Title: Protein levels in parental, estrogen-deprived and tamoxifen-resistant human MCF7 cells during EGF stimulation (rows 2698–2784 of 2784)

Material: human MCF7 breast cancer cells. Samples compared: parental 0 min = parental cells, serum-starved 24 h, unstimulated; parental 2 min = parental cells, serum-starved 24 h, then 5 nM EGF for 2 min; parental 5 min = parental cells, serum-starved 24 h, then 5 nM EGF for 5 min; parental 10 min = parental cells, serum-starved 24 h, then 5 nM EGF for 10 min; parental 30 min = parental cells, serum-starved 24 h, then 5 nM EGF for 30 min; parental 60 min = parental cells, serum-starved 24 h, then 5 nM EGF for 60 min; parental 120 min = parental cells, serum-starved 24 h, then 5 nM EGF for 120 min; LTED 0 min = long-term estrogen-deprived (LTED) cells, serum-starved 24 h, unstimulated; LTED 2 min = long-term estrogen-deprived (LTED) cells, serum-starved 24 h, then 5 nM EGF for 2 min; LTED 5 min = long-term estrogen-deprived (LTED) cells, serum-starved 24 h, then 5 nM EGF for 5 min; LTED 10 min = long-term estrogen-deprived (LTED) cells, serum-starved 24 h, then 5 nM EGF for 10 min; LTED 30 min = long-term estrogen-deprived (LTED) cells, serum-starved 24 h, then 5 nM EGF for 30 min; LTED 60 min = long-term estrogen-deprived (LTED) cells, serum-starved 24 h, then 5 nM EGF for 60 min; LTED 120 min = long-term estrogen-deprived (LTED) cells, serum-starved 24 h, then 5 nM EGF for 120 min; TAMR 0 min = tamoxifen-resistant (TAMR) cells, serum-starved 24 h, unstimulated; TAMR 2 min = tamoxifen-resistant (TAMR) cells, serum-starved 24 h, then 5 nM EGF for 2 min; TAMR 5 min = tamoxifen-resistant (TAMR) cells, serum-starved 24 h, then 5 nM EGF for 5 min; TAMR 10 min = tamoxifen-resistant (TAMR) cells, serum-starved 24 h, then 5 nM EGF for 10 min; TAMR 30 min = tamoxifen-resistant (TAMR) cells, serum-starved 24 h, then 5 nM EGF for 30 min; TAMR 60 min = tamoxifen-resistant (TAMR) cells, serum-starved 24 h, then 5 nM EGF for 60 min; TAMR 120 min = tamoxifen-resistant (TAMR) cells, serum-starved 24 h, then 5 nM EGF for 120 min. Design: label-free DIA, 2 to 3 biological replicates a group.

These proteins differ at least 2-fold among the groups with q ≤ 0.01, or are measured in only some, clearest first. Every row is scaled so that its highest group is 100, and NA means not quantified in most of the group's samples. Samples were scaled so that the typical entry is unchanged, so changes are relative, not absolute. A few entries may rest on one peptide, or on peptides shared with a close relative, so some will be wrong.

gene	accession	protein name	parental 0 min	parental 2 min	parental 5 min	parental 10 min	parental 30 min	parental 60 min	parental 120 min	LTED 0 min	LTED 2 min	LTED 5 min	LTED 10 min	LTED 30 min	LTED 60 min	LTED 120 min	TAMR 0 min	TAMR 2 min	TAMR 5 min	TAMR 10 min	TAMR 30 min	TAMR 60 min	TAMR 120 min
HES1	Q14469	Transcription factor HES-1	NA	NA	42	48	54	56	36	98	66	50	35	35	70	100	88	69	76	66	79	76	93
ARHGEF18	Q6ZSZ5	Rho guanine nucleotide exchange factor 18	87	89	93	85	90	94	100	87	78	92	76	97	95	73	NA	66	NA	71	62	50	59
TMED3	Q9Y3Q3	Transmembrane emp24 domain-containing protein 3	73	68	78	72	73	69	78	55	63	57	50	64	57	49	85	82	100	86	79	87	78
THAP10	Q9P2Z0	THAP domain-containing protein 10	54	52	45	48	54	50	53	94	78	90	100	82	88	87	NA	NA	NA	NA	NA	NA	NA
TMEM101	Q96IK0	Transmembrane protein 101	51	37	54	55	48	56	40	57	57	66	63	91	85	82	79	79	100	82	77	81	69
USP22	Q9UPT9	Ubiquitin carboxyl-terminal hydrolase 22	73	86	79	89	89	89	100	50	67	66	69	69	68	60	60	52	65	68	62	61	67
KRIT1	O00522	Krev interaction trapped protein 1	67	78	65	65	71	66	68	83	92	98	100	93	100	90	66	54	37	53	59	59	55
CCDC50	Q8IVM0	Coiled-coil domain-containing protein 50	68	75	69	70	74	69	72	46	75	NA	63	81	74	87	100	90	84	81	82	61	85
DAB2IP	Q5VWQ8	Disabled homolog 2-interacting protein	68	70	62	64	63	61	42	61	92	96	88	81	84	88	89	85	97	92	96	76	100
USP46	P62068	Ubiquitin carboxyl-terminal hydrolase 46	48	44	61	52	52	43	55	100	87	70	71	88	70	54	45	45	73	59	52	57	55
MKS1	Q9NXB0	Tectonic-like complex member MKS1	89	100	72	80	70	83	63	NA	NA	NA	NA	NA	38	NA	NA	NA	45	NA	NA	NA	NA
ZNF689	Q96CS4	Zinc finger protein 689	61	52	56	59	56	55	54	54	70	88	84	73	87	100	43	52	45	46	46	46	47
BBX	Q8WY36	HMG box transcription factor BBX	95	93	97	96	87	92	100	50	58	65	76	54	48	59	NA	NA	NA	NA	NA	NA	NA
CYP4F22	Q6NT55	Ultra-long-chain fatty acid omega-hydroxylase	100	83	78	91	92	67	81	NA	NA	NA	NA	NA	NA	38	NA	NA	NA	NA	NA	NA	NA
ADAMTS15	Q8TE58	A disintegrin and metalloproteinase with thrombospondin motifs 15	69	100	92	80	84	67	91	NA	NA	NA	NA	NA	NA	NA	NA	38	NA	NA	NA	NA	NA
DPM3	Q9P2X0	Dolichol-phosphate mannosyltransferase subunit 3	60	69	68	61	63	56	62	66	78	71	66	100	78	65	38	54	65	59	49	44	46
POLD4	Q9HCU8	DNA polymerase delta subunit 4	53	69	57	43	49	49	43	74	54	100	44	60	71	77	NA	59	NA	NA	NA	NA	NA
RIOK3	O14730	Serine/threonine-protein kinase RIO3	48	64	65	70	64	70	79	73	84	90	87	80	88	94	86	86	65	99	100	97	86
DNAJC30	Q96LL9	DnaJ homolog subfamily C member 30, mitochondrial	65	70	60	58	64	48	64	51	46	47	42	44	41	51	86	97	89	100	90	67	82
CRLS1	Q9UJA2	Cardiolipin synthase (CMP-forming)	46	53	55	63	52	49	62	78	58	43	60	59	51	62	74	77	100	67	73	68	77
ACTB	P60709	Actin, cytoplasmic 1	49	58	43	50	55	47	54	100	76	69	75	70	76	69	46	64	72	58	69	74	69
MT-ATP6	P00846	ATP synthase F(0) complex subunit a	44	54	53	48	49	40	51	56	69	63	49	57	58	58	97	77	100	84	79	57	74
PRKD3	O94806	Serine/threonine-protein kinase D3	59	70	82	67	88	100	98	NA	NA	NA	NA	NA	NA	NA	39	NA	NA	48	NA	NA	NA
CLCN2	P51788	Chloride channel protein 2	NA	NA	NA	NA	NA	NA	NA	NA	NA	NA	NA	NA	NA	72	100	90	67	39	76	53	67
SEMA4D	Q92854	Semaphorin-4D	70	65	60	74	74	85	71	68	57	59	80	98	100	88	75	41	NA	54	46	NA	44
ANKRD13A	Q8IZ07	Ankyrin repeat domain-containing protein 13A	100	93	96	96	90	79	79	64	59	53	66	48	65	65	93	87	76	99	91	72	86
NFKBIL1	Q9UBC1	NF-kappa-B inhibitor-like protein 1	57	53	58	57	58	49	44	64	65	64	66	NA	62	58	84	95	NA	NA	100	92	99
PYGM	P11217	Glycogen phosphorylase, muscle form	71	58	65	58	54	67	43	89	90	86	79	100	82	84	83	63	63	78	82	73	74
SSR3	Q9UNL2	Translocon-associated protein subunit gamma	73	59	73	50	59	68	53	80	99	91	96	100	100	92	64	66	78	53	59	59	62
FBXW11	Q9UKB1	F-box/WD repeat-containing protein 11	64	72	53	64	62	57	55	88	98	90	100	93	95	89	53	48	55	55	68	57	54
MAML1	Q92585	Mastermind-like protein 1	100	96	98	97	95	90	95	70	73	71	77	70	71	68	63	45	63	71	54	62	59
CREG1	O75629	Protein CREG1	98	82	82	98	83	80	78	80	100	76	73	81	92	85	55	62	56	50	52	54	49
PPM1L	Q5SGD2	Protein phosphatase 1L	62	66	74	72	60	73	64	71	60	96	97	100	96	91	NA	45	54	47	54	58	44
TSPAN14	Q8NG11	Tetraspanin-14	60	64	58	61	48	67	62	95	100	79	71	92	72	73	63	59	71	67	53	65	60
KHDC1L	Q5JSQ8	KHDC1-like protein	88	97	100	91	NA	NA	NA	NA	NA	NA	NA	40	NA	NA	67	NA	NA	NA	NA	NA	NA
TMPPE	Q6ZT21	Transmembrane protein with metallophosphoesterase domain	77	61	69	75	78	71	72	72	87	94	100	92	92	99	49	57	61	74	59	72	50
PCMTD1	Q96MG8	Protein-L-isoaspartate O-methyltransferase domain-containing protein 1	62	70	62	71	72	71	66	40	59	54	48	64	54	61	68	77	100	95	89	93	93
NACC2	Q96BF6	Nucleus accumbens-associated protein 2	51	54	NA	57	47	51	49	NA	NA	NA	NA	NA	NA	NA	52	93	91	88	89	100	91
TMED7	Q9Y3B3	Transmembrane emp24 domain-containing protein 7	72	62	63	69	68	69	69	59	73	66	66	69	69	48	100	88	99	93	92	94	94
CWC25	Q9NXE8	Pre-mRNA-splicing factor CWC25 homolog	72	58	70	46	54	66	60	62	83	100	86	74	100	95	97	91	68	74	69	71	81
HNRNPA1	P09651	Heterogeneous nuclear ribonucleoprotein A1	47	67	59	57	58	49	45	53	61	65	62	62	55	67	85	87	77	100	83	69	93
MLF2	Q15773	Myeloid leukemia factor 2	81	82	73	67	75	75	67	48	50	47	47	49	44	44	48	50	100	50	67	78	61
TRAF3IP1	Q8TDR0	TRAF3-interacting protein 1	77	66	70	68	64	64	60	72	82	89	100	85	86	89	49	67	41	65	67	63	72
WDR46	O15213	WD repeat-containing protein 46	100	95	97	96	80	77	63	69	67	66	57	64	55	48	95	75	73	64	63	59	64
COPRS	Q9NQ92	Coordinator of PRMT5 and differentiation stimulator	100	91	86	78	86	94	83	62	51	55	50	53	52	55	57	57	56	60	53	49	54
H1-5	P16401	Histone H1.5	52	58	53	53	56	57	50	99	83	85	92	92	94	84	92	100	94	97	78	89	79
SERPINB9	P50453	Serpin B9	72	75	76	75	73	82	75	50	74	84	92	87	100	84	53	44	58	52	57	52	60
PDE5A	O76074	cGMP-specific 3',5'-cyclic phosphodiesterase	98	93	100	70	71	75	67	NA	NA	NA	NA	NA	46	NA	NA	51	NA	NA	NA	NA	NA
WDR43	Q15061	WD repeat-containing protein 43	100	96	94	90	83	77	78	67	57	64	59	63	49	56	88	86	85	75	77	64	68
ADAT2	Q7Z6V5	tRNA-specific adenosine deaminase 2	45	68	53	72	66	58	70	55	59	63	60	56	56	62	100	90	98	96	95	97	100
TMEM126B	Q8IUX1	Complex I assembly factor TMEM126B, mitochondrial	89	86	85	85	89	100	87	58	51	56	52	56	47	62	63	66	63	65	61	58	64
PPP1R16A	Q96I34	Protein phosphatase 1 regulatory subunit 16A	78	82	87	88	100	73	94	NA	NA	NA	47	NA	NA	NA	NA	NA	NA	NA	65	NA	NA
FAM50B	Q9Y247	Protein FAM50B	84	87	84	83	95	100	91	93	88	73	76	92	82	77	NA	NA	42	43	NA	NA	NA
CIZ1	Q9ULV3	Cip1-interacting zinc finger protein	65	74	67	71	66	67	63	88	91	96	92	88	91	100	51	62	70	59	52	49	56
PPP1R12B	O60237	Protein phosphatase 1 regulatory subunit 12B	50	42	52	49	44	50	67	NA	NA	NA	65	66	60	53	66	79	100	74	67	66	81
TAF3	Q5VWG9	Transcription initiation factor TFIID subunit 3	100	86	77	75	76	83	76	51	47	82	71	66	80	69	71	90	89	82	86	74	85
ITM2B	Q9Y287	Integral membrane protein 2B	91	86	93	92	84	81	100	88	76	80	75	74	80	64	49	67	82	62	68	62	64
LOC400499	A0A8Q3SIG1	Vitellogenin domain-containing protein	100	97	87	NA	NA	91	NA	NA	NA	NA	NA	NA	NA	79	NA	95	NA	45	50	NA	NA
SPATA33	Q96N06	Spermatogenesis-associated protein 33	68	73	66	64	65	59	66	65	81	93	100	73	79	99	68	70	67	66	66	46	61
ARL2BP	Q9Y2Y0	ADP-ribosylation factor-like protein 2-binding protein	63	63	56	55	62	66	74	50	64	63	62	66	61	46	95	88	92	98	82	100	92
EIF5A2	Q9GZV4	Eukaryotic translation initiation factor 5A-2	80	47	59	51	57	70	58	89	49	NA	73	95	77	67	100	86	81	75	84	98	74
TMEM63A	O94886	Mechanosensitive cation channel TMEM63A	87	81	90	82	84	83	69	48	72	74	77	68	76	73	65	100	73	87	88	82	78
AHDC1	Q5TGY3	Transcription factor Gibbin	98	88	97	62	80	90	81	44	54	99	83	100	83	72	73	68	63	63	59	NA	65
KCTD10	Q9H3F6	BTB/POZ domain-containing adapter for CUL3-mediated RhoA degradation protein 3	51	52	46	52	50	51	50	91	100	69	67	75	63	66	45	47	52	47	50	54	46
SUCO	Q9UBS9	SUN domain-containing ossification factor	73	74	68	100	76	78	78	48	62	86	54	67	63	73	47	44	60	60	54	NA	55
BAHCC1	Q9P281	BAH and coiled-coil domain-containing protein 1	64	65	63	68	62	62	76	NA	47	45	69	69	85	61	100	89	99	91	76	88	71
AREL1	O15033	Apoptosis-resistant E3 ubiquitin protein ligase 1	63	64	77	75	69	57	63	73	99	94	100	92	90	78	46	50	66	60	52	60	54
LAMTOR5	O43504	Ragulator complex protein LAMTOR5	91	86	70	92	76	79	80	99	79	80	78	78	82	100	74	59	55	50	54	51	56
MYO9A	B2RTY4	Unconventional myosin-IXa	93	97	96	90	91	100	95	48	72	81	93	83	91	90	87	77	53	69	88	77	94
RAB3A	P20336	Ras-related protein Rab-3A	60	46	50	52	58	56	52	63	66	55	57	49	57	55	100	81	84	77	89	88	91
MSANTD7	A0A1W2PQ72	Myb/SANT-like DNA-binding domain-containing protein 7	86	100	90	94	98	82	96	65	55	68	64	57	67	67	78	68	46	51	63	48	58
SKA2	Q8WVK7	Spindle and kinetochore-associated protein 2	88	100	88	77	73	99	86	71	77	95	75	90	93	87	61	68	NA	53	49	52	55
ZNF644	Q9H582	Zinc finger protein 644	74	87	81	80	80	82	69	46	59	67	74	86	84	83	87	84	96	85	75	100	81
ITGB3BP	Q13352	Centromere protein R	86	80	76	NA	80	74	76	97	95	100	74	87	79	83	NA	45	NA	54	NA	NA	53
JAGN1	Q8N5M9	Protein jagunal homolog 1	66	61	72	70	68	64	73	58	55	53	48	56	48	52	86	84	95	100	73	88	76
STRADA	Q7RTN6	STE20-related kinase adapter protein alpha	94	89	100	93	94	97	96	53	60	78	70	69	73	78	73	78	46	66	67	53	56
NAT14	Q8WUY8	Probable N-acetyltransferase 14	52	51	64	58	52	56	54	76	98	100	93	97	93	93	46	66	55	64	61	56	63
SKP2	Q13309	S-phase kinase-associated protein 2	53	46	55	46	46	62	56	100	68	95	61	70	71	70	NA	54	NA	NA	NA	NA	NA
EIF4E3	Q8N5X7	Eukaryotic translation initiation factor 4E type 3	65	61	57	67	68	66	60	52	50	48	90	100	87	93	53	57	91	NA	72	83	67
PEX11G	Q96HA9	Peroxisomal membrane protein 11C	78	71	71	67	80	80	62	61	79	100	78	87	86	78	64	48	65	59	65	47	57
MLLT10	P55197	Protein AF-10	88	79	71	100	67	84	71	NA	NA	NA	NA	NA	NA	NA	NA	46	NA	48	NA	70	NA
ISG20L2	Q9H9L3	Interferon-stimulated 20 kDa exonuclease-like 2	96	96	99	100	97	82	76	77	84	85	88	74	75	85	90	81	72	65	53	49	50
OSGEPL1	Q9H4B0	tRNA N6-adenosine threonylcarbamoyltransferase, mitochondrial	61	63	62	62	70	63	70	85	95	100	78	94	99	90	59	68	68	56	59	49	61
FITM2	Q8N6M3	Acyl-coenzyme A diphosphatase FITM2	61	71	58	55	57	62	57	47	82	73	68	80	59	61	82	100	92	86	80	77	83
RBMX2	Q9Y388	RNA-binding motif protein, X-linked 2	57	54	59	53	53	50	58	100	71	71	66	73	72	66	69	61	68	65	63	68	65
RAD51D	O75771	DNA repair protein RAD51 homolog 4	48	68	63	76	80	66	100	NA	NA	NA	NA	NA	NA	NA	NA	NA	NA	NA	NA	NA	NA
POLR2J	P52435	DNA-directed RNA polymerase II subunit RPB11-a	68	59	63	57	50	70	63	100	63	74	74	88	78	72	58	57	66	62	60	63	61